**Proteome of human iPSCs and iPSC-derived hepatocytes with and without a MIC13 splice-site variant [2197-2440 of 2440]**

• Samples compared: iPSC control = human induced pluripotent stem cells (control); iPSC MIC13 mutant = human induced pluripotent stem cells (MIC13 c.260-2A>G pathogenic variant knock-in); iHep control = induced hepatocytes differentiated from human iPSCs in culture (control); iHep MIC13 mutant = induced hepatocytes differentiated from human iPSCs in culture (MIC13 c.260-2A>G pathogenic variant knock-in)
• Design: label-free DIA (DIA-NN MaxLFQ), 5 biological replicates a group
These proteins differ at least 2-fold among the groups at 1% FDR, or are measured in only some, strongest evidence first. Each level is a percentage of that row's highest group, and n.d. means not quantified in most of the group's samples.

Gene	Accession	Protein	iPSC control	iPSC MIC13 mutant	iHep control	iHep MIC13 mutant
ARID1B	Q8NFD5	AT-rich interactive domain-containing protein 1B	76	100	46	56
CCN2	P29279	CCN family member 2	100	n.d.	n.d.	45
LARP7	Q4G0J3	La-related protein 7	46	62	80	100
PRELID1	Q9Y255	PRELI domain-containing protein 1, mitochondrial	100	95	n.d.	47
LRRFIP2	Q9Y608	Leucine-rich repeat flightless-interacting protein 2	44	42	100	86
TMEM223	A0PJW6	Transmembrane protein 223	47	51	100	83
CNN3	Q15417	Calponin-3	40	57	100	67
KDM5B	Q9UGL1	Lysine-specific demethylase 5B	100	84	n.d.	47
PPP1R26	Q5T8A7	Protein phosphatase 1 regulatory subunit 26	96	100	35	54
SFN	P31947	14-3-3 protein sigma	41	48	100	77
RIOK3	O14730	Serine/threonine-protein kinase RIO3	n.d.	48	100	82
FOLH1	Q04609	Glutamate carboxypeptidase 2	n.d.	n.d.	59	100
AFAP1	Q8N556	Actin filament-associated protein 1	100	n.d.	52	44
CTBS	Q01459	Di-N-acetylchitobiase	n.d.	n.d.	73	100
VPS54	Q9P1Q0	Vacuolar protein sorting-associated protein 54	62	47	100	96
TMEM245	Q9H330	Transmembrane protein 245	40	51	100	84
DNMBP	Q6XZF7	Dynamin-binding protein	62	49	92	100
ZNF443	Q9Y2A4	Zinc finger protein 443	100	89	41	58
BCL2L13	Q9BXK5	Bcl-2-like protein 13	50	n.d.	91	100
HKDC1	Q2TB90	Hexokinase HKDC1	n.d.	n.d.	100	57
INMT	O95050	Indolethylamine N-methyltransferase	n.d.	n.d.	100	49
RHBDF1	Q96CC6	Inactive rhomboid protein 1	43	n.d.	100	90
H1-5	P16401	Histone H1.5	100	85	60	49
ZNF672	Q499Z4	Zinc finger protein 672	49	100	n.d.	n.d.
GNE	Q9Y223	Bifunctional UDP-N-acetylglucosamine 2-epimerase/N-acetylmannosamine kinase	39	53	71	100
JPT2	Q9H910	Jupiter microtubule associated homolog 2	67	100	61	48
RCL1	Q9Y2P8	RNA 3'-terminal phosphate cyclase-like protein	100	83	45	57
CDH13	P55290	Cadherin-13	n.d.	n.d.	42	100
PKN1	Q16512	Serine/threonine-protein kinase N1	64	100	n.d.	49
LOXL2	Q9Y4K0	Lysyl oxidase homolog 2	100	76	40	76
WNT5B	Q9H1J7	Protein Wnt-5b	44	n.d.	77	100
PET100	P0DJ07	Protein PET100 homolog, mitochondrial	n.d.	46	100	80
S100A6	P06703	Protein S100-A6	n.d.	n.d.	100	61
EOGT	Q5NDL2	EGF domain-specific O-linked N-acetylglucosamine transferase	100	49	68	64
DNMT3B	Q9UBC3	DNA (cytosine-5)-methyltransferase 3B	100	70	n.d.	n.d.
MAK16	Q9BXY0	Protein MAK16 homolog	100	78	50	47
GPX2	P18283	Glutathione peroxidase 2	n.d.	n.d.	100	61
GSK3B	P49841	Glycogen synthase kinase-3 beta	68	100	74	48
KCTD10	Q9H3F6	BTB/POZ domain-containing adapter for CUL3-mediated RhoA degradation protein 3	100	76	n.d.	46
LY75	O60449	Lymphocyte antigen 75	n.d.	n.d.	100	63
SPINK1	P00995	Serine protease inhibitor Kazal-type 1	n.d.	n.d.	100	48
MTCH1	Q9NZJ7	Mitochondrial carrier homolog 1	48	53	100	94
CISD3	P0C7P0	CDGSH iron-sulfur domain-containing protein 3, mitochondrial	48	n.d.	100	95
GNG12	Q9UBI6	Guanine nucleotide-binding protein G(I)/G(S)/G(O) subunit gamma-12	n.d.	n.d.	60	100
DROSHA	Q9NRR4	Ribonuclease 3	96	100	43	49
CIBAR1	A1XBS5	CBY1-interacting BAR domain-containing protein 1	100	50	60	47
GTF3A	Q92664	Transcription factor IIIA	100	86	47	n.d.
SLC39A7	Q92504	Zinc transporter SLC39A7	42	48	83	100
FBXL15	Q9H469	F-box/LRR-repeat protein 15	49	80	82	100
HEPH	Q9BQS7	Hephaestin	n.d.	n.d.	77	100
SLCO2B1	O94956	Solute carrier organic anion transporter family member 2B1	n.d.	n.d.	62	100
PSMG3	Q9BT73	Proteasome assembly chaperone 3	65	100	47	n.d.
ATP5MG	O75964	ATP synthase F(0) complex subunit g, mitochondrial	49	61	98	100
LRRN1	Q6UXK5	Leucine-rich repeat neuronal protein 1	100	69	n.d.	n.d.
WDR91	A4D1P6	WD repeat-containing protein 91	47	55	100	89
IGDCC4	Q8TDY8	Immunoglobulin superfamily DCC subclass member 4	n.d.	n.d.	47	100
SLC19A3	Q9BZV2	Thiamine transporter 2	n.d.	n.d.	100	61
SERPINF1	P36955	Pigment epithelium-derived factor	n.d.	n.d.	49	100
FAN1	Q9Y2M0	Fanconi-associated nuclease 1	100	58	n.d.	n.d.
H6PD	O95479	GDH/6PGL endoplasmic bifunctional protein	n.d.	n.d.	79	100
HSD17B7	P56937	3-keto-steroid reductase/17-beta-hydroxysteroid dehydrogenase 7	100	99	n.d.	60
CD151	P48509	CD151 antigen	56	45	100	99
LTBP1	Q14766	Latent-transforming growth factor beta-binding protein 1	51	48	81	100
SRFBP1	Q8NEF9	Serum response factor-binding protein 1	100	52	n.d.	n.d.
WASH6P	Q9NQA3	WAS protein family homolog 6	45	48	95	100
NDRG1	Q92597	Protein NDRG1	n.d.	n.d.	64	100
TTC4	O95801	Tetratricopeptide repeat protein 4	71	100	n.d.	n.d.
AVL9	Q8NBF6	Late secretory pathway protein AVL9 homolog	n.d.	48	96	100
CST1	P01037	Cystatin-SN	n.d.	n.d.	61	100
IFT27	Q9BW83	Intraflagellar transport protein 27 homolog	47	100	51	53
NUTF2	P61970	Nuclear transport factor 2	45	98	68	100
CLIC1	O00299	Chloride intracellular channel protein 1	49	81	90	100
SEMA5B	Q9P283	Semaphorin-5B	46	100	n.d.	n.d.
POLR2D	O15514	DNA-directed RNA polymerase II subunit RPB4	100	93	n.d.	49
TMSB4X	P62328	Thymosin beta-4	46	67	73	100
ATP1A3	P13637	Sodium/potassium-transporting ATPase subunit alpha-3	100	65	n.d.	n.d.
LZTS3	O60299	Leucine zipper putative tumor suppressor 3	n.d.	46	100	77
PEF1	Q9UBV8	Peflin	48	75	81	100
FURIN	P09958	Furin	51	n.d.	79	100
DUOX2	Q9NRD8	Dual oxidase 2	n.d.	n.d.	85	100
TET1	Q8NFU7	Methylcytosine dioxygenase TET1	100	53	n.d.	n.d.
FUS	P35637	RNA-binding protein FUS	100	73	50	78
VPS35L	Q7Z3J2	VPS35 endosomal protein-sorting factor-like	56	49	75	100
DPP4	P27487	Dipeptidyl peptidase 4	n.d.	n.d.	100	71
NAALAD2	Q9Y3Q0	N-acetylated-alpha-linked acidic dipeptidase 2	n.d.	n.d.	68	100
ANO1	Q5XXA6	Anoctamin-1	n.d.	n.d.	100	81
NOVA2	Q9UNW9	RNA-binding protein Nova-2	66	100	n.d.	n.d.
SALL3	Q9BXA9	Sal-like protein 3	100	62	n.d.	n.d.
HSD17B2	P37059	17-beta-hydroxysteroid dehydrogenase type 2	n.d.	n.d.	67	100
GINS4	Q9BRT9	DNA replication complex GINS protein SLD5	75	100	n.d.	n.d.
DHFR	P00374	Dihydrofolate reductase	65	100	n.d.	n.d.
AURKB	Q96GD4	Aurora kinase B	100	81	n.d.	n.d.
SLC38A2	Q96QD8	Sodium-coupled neutral amino acid symporter 2	100	69	n.d.	n.d.
HELLS	Q9NRZ9	Lymphoid-specific helicase	100	72	n.d.	n.d.
FMOD	Q06828	Fibromodulin	n.d.	n.d.	100	87
GPD1	P21695	Glycerol-3-phosphate dehydrogenase [NAD(+)], cytoplasmic	n.d.	n.d.	68	100
SPTLC3	Q9NUV7	Serine palmitoyltransferase 3	n.d.	n.d.	75	100
GSTM3	P21266	Glutathione S-transferase Mu 3	n.d.	n.d.	75	100
IVNS1ABP	Q9Y6Y0	Influenza virus NS1A-binding protein	67	100	n.d.	n.d.
KIF20A	O95235	Kinesin-like protein KIF20A	100	82	n.d.	n.d.
GINS2	Q9Y248	DNA replication complex GINS protein PSF2	68	100	n.d.	n.d.
SMC4	Q9NTJ3	Structural maintenance of chromosomes protein 4	82	100	n.d.	n.d.
GSTA1	P08263	Glutathione S-transferase A1	n.d.	n.d.	100	73
CDKN1C	P49918	Cyclin-dependent kinase inhibitor 1C	n.d.	n.d.	100	68
ACOX2	Q99424	Peroxisomal acyl-coenzyme A oxidase 2	n.d.	n.d.	77	100
THY1	P04216	Thy-1 membrane glycoprotein	100	69	n.d.	n.d.
FMO5	P49326	Flavin-containing monooxygenase 5	n.d.	n.d.	77	100
F3	P13726	Tissue factor	n.d.	n.d.	88	100
SLC7A3	Q8WY07	Cationic amino acid transporter 3	100	72	n.d.	n.d.
WDHD1	O75717	WD repeat and HMG-box DNA-binding protein 1	100	87	n.d.	n.d.
CDC6	Q99741	Cell division control protein 6 homolog	100	83	n.d.	n.d.
KIF22	Q14807	Kinesin-like protein KIF22	100	88	n.d.	n.d.
ASRGL1	Q7L266	Isoaspartyl peptidase/L-asparaginase	n.d.	n.d.	100	74
MCEE	Q96PE7	Methylmalonyl-CoA epimerase, mitochondrial	n.d.	n.d.	89	100
GDAP2	Q9NXN4	Ganglioside-induced differentiation-associated protein 2	n.d.	n.d.	85	100
F10	P00742	Coagulation factor X	n.d.	n.d.	76	100
CYP1A1	P04798	Cytochrome P450 1A1	n.d.	n.d.	77	100
GLTPD2	A6NH11	Glycolipid transfer protein domain-containing protein 2	n.d.	n.d.	75	100
CA4	P22748	Carbonic anhydrase 4	n.d.	n.d.	90	100
SMPDL3B	Q92485	Acid sphingomyelinase-like phosphodiesterase 3b	100	73	n.d.	n.d.
RMI2	Q96E14	RecQ-mediated genome instability protein 2	72	100	n.d.	n.d.
CDK4	P11802	Cyclin-dependent kinase 4	73	100	n.d.	n.d.
ANPEP	P15144	Aminopeptidase N	n.d.	n.d.	100	79
CRIPTO	P13385	Protein Cripto	100	68	n.d.	n.d.
MYO1E	Q12965	Unconventional myosin-Ie	84	100	n.d.	n.d.
B3GNT7	Q8NFL0	UDP-GlcNAc:betaGal beta-1,3-N-acetylglucosaminyltransferase 7	100	77	n.d.	n.d.
OTUD6B	Q8N6M0	Deubiquitinase OTUD6B	89	100	n.d.	n.d.
FGF2	P09038	Fibroblast growth factor 2	100	83	n.d.	n.d.
VRTN	Q9H8Y1	Vertnin	100	88	n.d.	n.d.
DUSP9	Q99956	Dual specificity protein phosphatase 9	n.d.	n.d.	100	90
CKS1B	P61024	Cyclin-dependent kinases regulatory subunit 1	74	100	n.d.	n.d.
EPS8L3	Q8TE67	Epidermal growth factor receptor kinase substrate 8-like protein 3	n.d.	n.d.	100	72
CUBN	O60494	Cubilin	n.d.	n.d.	100	79
KIF2C	Q99661	Kinesin-like protein KIF2C	92	100	n.d.	n.d.
CFAP298	P57076	Cilia- and flagella-associated protein 298	88	100	n.d.	n.d.
NCAPG	Q9BPX3	Condensin complex subunit 3	57	65	100	n.d.
SOAT1	P35610	Sterol O-acyltransferase 1	n.d.	n.d.	100	91
SLC67A1	Q96BI1	Solute carrier family 67 member A1	n.d.	n.d.	100	71
ENTPD5	O75356	Nucleoside diphosphate phosphatase ENTPD5	n.d.	n.d.	100	80
PTPMT1	Q8WUK0	Phosphatidylglycerophosphatase and protein-tyrosine phosphatase 1	n.d.	n.d.	88	100
NCAPD2	Q15021	Condensin complex subunit 1	80	100	n.d.	n.d.
CYP1B1	Q16678	Cytochrome P450 1B1	n.d.	n.d.	81	100
KIF4A	O95239	Chromosome-associated kinesin KIF4A	78	100	n.d.	n.d.
SAP30	O75446	Histone deacetylase complex subunit SAP30	94	100	n.d.	n.d.
PUS7	Q96PZ0	Pseudouridylate synthase 7 homolog	78	100	n.d.	n.d.
PRIM1	P49642	DNA primase small subunit	79	100	n.d.	n.d.
CPQ	Q9Y646	Carboxypeptidase Q	n.d.	n.d.	79	100
SINHCAF	Q9NP50	SIN3-HDAC complex-associated factor	93	100	n.d.	n.d.
PTPRM	P28827	Receptor-type tyrosine-protein phosphatase mu	n.d.	n.d.	82	100
ALOX5	P09917	Polyunsaturated fatty acid 5-lipoxygenase	n.d.	n.d.	100	80
ZNF101	Q8IZC7	Zinc finger protein 101	100	79	n.d.	n.d.
SLC1A3	P43003	Excitatory amino acid transporter 1	n.d.	n.d.	100	83
SPC24	Q8NBT2	Kinetochore protein Spc24	79	100	n.d.	n.d.
AACS	Q86V21	Acetoacetyl-CoA synthetase	78	100	n.d.	n.d.
PSAPL1	Q6NUJ1	Proactivator polypeptide-like 1	n.d.	n.d.	69	100
MYL4	P12829	Myosin light chain 4	n.d.	n.d.	100	81
GPC6	Q9Y625	Glypican-6	n.d.	n.d.	100	88
FLRT3	Q9NZU0	Leucine-rich repeat transmembrane protein FLRT3	n.d.	n.d.	96	100
SULT1A1	P50225	Sulfotransferase 1A1	n.d.	n.d.	100	82
CEP85	Q6P2H3	Centrosomal protein of 85 kDa	87	100	n.d.	n.d.
ECHDC2	Q86YB7	Enoyl-CoA hydratase domain-containing protein 2, mitochondrial	n.d.	n.d.	85	100
IGFBP7	Q16270	Insulin-like growth factor-binding protein 7	n.d.	n.d.	100	80
SFRP2	Q96HF1	Secreted frizzled-related protein 2	100	81	n.d.	n.d.
UBE2C	O00762	Ubiquitin-conjugating enzyme E2 C	79	100	n.d.	n.d.
SLC2A5	P22732	Solute carrier family 2, facilitated glucose transporter member 5	n.d.	n.d.	84	100
PLK1	P53350	Serine/threonine-protein kinase PLK1	100	84	n.d.	n.d.
TACC3	Q9Y6A5	Transforming acidic coiled-coil-containing protein 3	93	100	n.d.	n.d.
HSPA12A	O43301	Heat shock 70 kDa protein 12A	n.d.	n.d.	85	100
GLIPR2	Q9H4G4	Golgi-associated plant pathogenesis-related protein 1	n.d.	n.d.	81	100
P2RX4	Q99571	P2X purinoceptor 4	n.d.	n.d.	100	84
ZSCAN10	Q96SZ4	Zinc finger and SCAN domain-containing protein 10	100	79	n.d.	n.d.
GCHFR	P30047	GTP cyclohydrolase 1 feedback regulatory protein	n.d.	n.d.	95	100
PRIM2	P49643	DNA primase large subunit	83	100	n.d.	n.d.
SAR1B	Q9Y6B6	Small COPII coat GTPase SAR1B	n.d.	n.d.	100	80
GJB1	P08034	Gap junction beta-1 protein	n.d.	n.d.	85	100
MAN2B2	Q9Y2E5	Epididymis-specific alpha-mannosidase	n.d.	n.d.	96	100
USP6NL	Q92738	USP6 N-terminal-like protein	75	86	n.d.	100
POLA1	P09884	DNA polymerase alpha catalytic subunit	88	100	n.d.	n.d.
OGFOD1	Q8N543	Prolyl 3-hydroxylase OGFOD1	100	93	n.d.	n.d.
TRIM59	Q8IWR1	Tripartite motif-containing protein 59	100	84	n.d.	n.d.
GLYCTK	Q8IVS8	Glycerate kinase	n.d.	n.d.	100	86
FTCD	O95954	Formimidoyltransferase-cyclodeaminase	n.d.	n.d.	85	100
CDK1	P06493	Cyclin-dependent kinase 1	89	100	n.d.	n.d.
ZNF589	Q86UQ0	Zinc finger protein 589	100	84	n.d.	n.d.
PIEZO1	Q92508	Piezo-type mechanosensitive ion channel component 1	n.d.	n.d.	87	100
TPX2	Q9ULW0	Targeting protein for Xklp2	93	100	n.d.	n.d.
SLC7A7	Q9UM01	Y+L amino acid transporter 1	n.d.	n.d.	100	85
PLA2G12B	Q9BX93	Group XIIB secretory phospholipase A2-like protein	n.d.	n.d.	89	100
ACTG2	P63267	Actin, gamma-enteric smooth muscle	n.d.	n.d.	86	100
WASF1	Q92558	Actin-binding protein WASF1	100	87	n.d.	n.d.
SLC25A20	O43772	Mitochondrial carnitine/acylcarnitine carrier protein	n.d.	n.d.	98	100
SIAE	Q9HAT2	Sialate O-acetylesterase	n.d.	n.d.	87	100
FBP1	P09467	Fructose-1,6-bisphosphatase 1	n.d.	n.d.	100	89
POLA2	Q14181	DNA polymerase alpha subunit B	90	100	n.d.	n.d.
AKR1C2	P52895	Aldo-keto reductase family 1 member C2	n.d.	n.d.	87	100
TM7SF2	O76062	Delta(14)-sterol reductase TM7SF2	n.d.	84	100	89
IGFBP3	P17936	Insulin-like growth factor-binding protein 3	n.d.	n.d.	100	83
CDC123	O75794	Translation initiation factor eIF2 assembly protein	89	100	n.d.	n.d.
POU5F1	Q01860	POU domain, class 5, transcription factor 1	100	88	n.d.	n.d.
RRM2	P31350	Ribonucleoside-diphosphate reductase subunit M2	90	100	n.d.	n.d.
GFPT2	O94808	Glutamine--fructose-6-phosphate aminotransferase [isomerizing] 2	91	100	n.d.	n.d.
IDUA	P35475	Alpha-L-iduronidase	n.d.	n.d.	100	98
KIF20B	Q96Q89	Kinesin-like protein KIF20B	100	93	n.d.	n.d.
HPGD	P15428	15-hydroxyprostaglandin dehydrogenase [NAD(+)]	n.d.	n.d.	100	91
CHEK1	O14757	Serine/threonine-protein kinase Chk1	92	100	n.d.	n.d.
CDC20	Q12834	Cell division cycle protein 20 homolog	100	92	n.d.	n.d.
DUOXA2	Q1HG44	Dual oxidase maturation factor 2	n.d.	n.d.	100	92
A1CF	Q9NQ94	APOBEC1 complementation factor	n.d.	n.d.	93	100
WLS	Q5T9L3	Protein wntless homolog	n.d.	n.d.	100	93
HAVCR1	Q96D42	Hepatitis A virus cellular receptor 1	n.d.	n.d.	100	94
CEP131	Q9UPN4	Centrosomal protein of 131 kDa	98	100	n.d.	n.d.
ACSL5	Q9ULC5	Long-chain-fatty-acid--CoA ligase 5	n.d.	n.d.	100	94
PTPRZ1	P23471	Receptor-type tyrosine-protein phosphatase zeta	100	94	n.d.	n.d.
LTV1	Q96GA3	Protein LTV1 homolog	94	100	n.d.	n.d.
CKS2	P33552	Cyclin-dependent kinases regulatory subunit 2	100	93	n.d.	n.d.
CLMP	Q9H6B4	CXADR-like membrane protein	n.d.	n.d.	94	100
RUNX1T1	Q06455	Protein CBFA2T1	93	100	n.d.	n.d.
ABCC3	O15438	ATP-binding cassette sub-family C member 3	n.d.	n.d.	95	100
TRIM38	O00635	E3 ubiquitin-protein ligase TRIM38	n.d.	n.d.	95	100
PIMREG	Q9BSJ6	Protein PIMREG	94	100	n.d.	n.d.
KIF11	P52732	Kinesin-like protein KIF11	96	100	n.d.	n.d.
REEP1	Q9H902	Receptor expression-enhancing protein 1	n.d.	n.d.	100	96
PLEKHA6	Q9Y2H5	Pleckstrin homology domain-containing family A member 6	n.d.	n.d.	100	94
MCUB	Q9NWR8	Calcium uniporter regulatory subunit MCUb, mitochondrial	100	96	n.d.	n.d.
CENPE	Q02224	Centromere-associated protein E	94	100	n.d.	n.d.
ORC6	Q9Y5N6	Origin recognition complex subunit 6	97	100	n.d.	n.d.
SFXN3	Q9BWM7	Sideroflexin-3	n.d.	n.d.	100	96
MELTF	P08582	Melanotransferrin	n.d.	n.d.	97	100
AADAT	Q8N5Z0	Kynurenine/alpha-aminoadipate aminotransferase, mitochondrial	n.d.	n.d.	97	100
MBNL3	Q9NUK0	Muscleblind-like protein 3	n.d.	n.d.	100	97
ALDH1L1	O75891	Cytosolic 10-formyltetrahydrofolate dehydrogenase	n.d.	n.d.	100	97
VCAM1	P19320	Vascular cell adhesion protein 1	n.d.	n.d.	100	97
ADD2	P35612	Beta-adducin	98	100	n.d.	n.d.
HNF4A	P41235	Hepatocyte nuclear factor 4-alpha	n.d.	n.d.	100	99
TTK	P33981	Dual specificity protein kinase TTK	100	99	n.d.	n.d.
UBE2S	Q16763	Ubiquitin-conjugating enzyme E2 S	100	99	n.d.	n.d.
STBD1	O95210	Starch-binding domain-containing protein 1	n.d.	n.d.	99	100
MST1	P26927	Hepatocyte growth factor-like protein	n.d.	n.d.	99	100
DGAT1	O75907	Diacylglycerol O-acyltransferase 1	n.d.	n.d.	100	99
MAT1A	Q00266	S-adenosylmethionine synthase isoform type-1	n.d.	n.d.	100	100
INPP5B	P32019	Type II inositol 1,4,5-trisphosphate 5-phosphatase	100	100	n.d.	n.d.
FTSJ1	Q9UET6	tRNA (cytidine(32)/guanosine(34)-2'-O)-methyltransferase	100	100	n.d.	n.d.
PITX2	Q99697	Pituitary homeobox 2	n.d.	n.d.	n.d.	100
KLHL9	Q9P2J3	Kelch-like protein 9	100	n.d.	n.d.	n.d.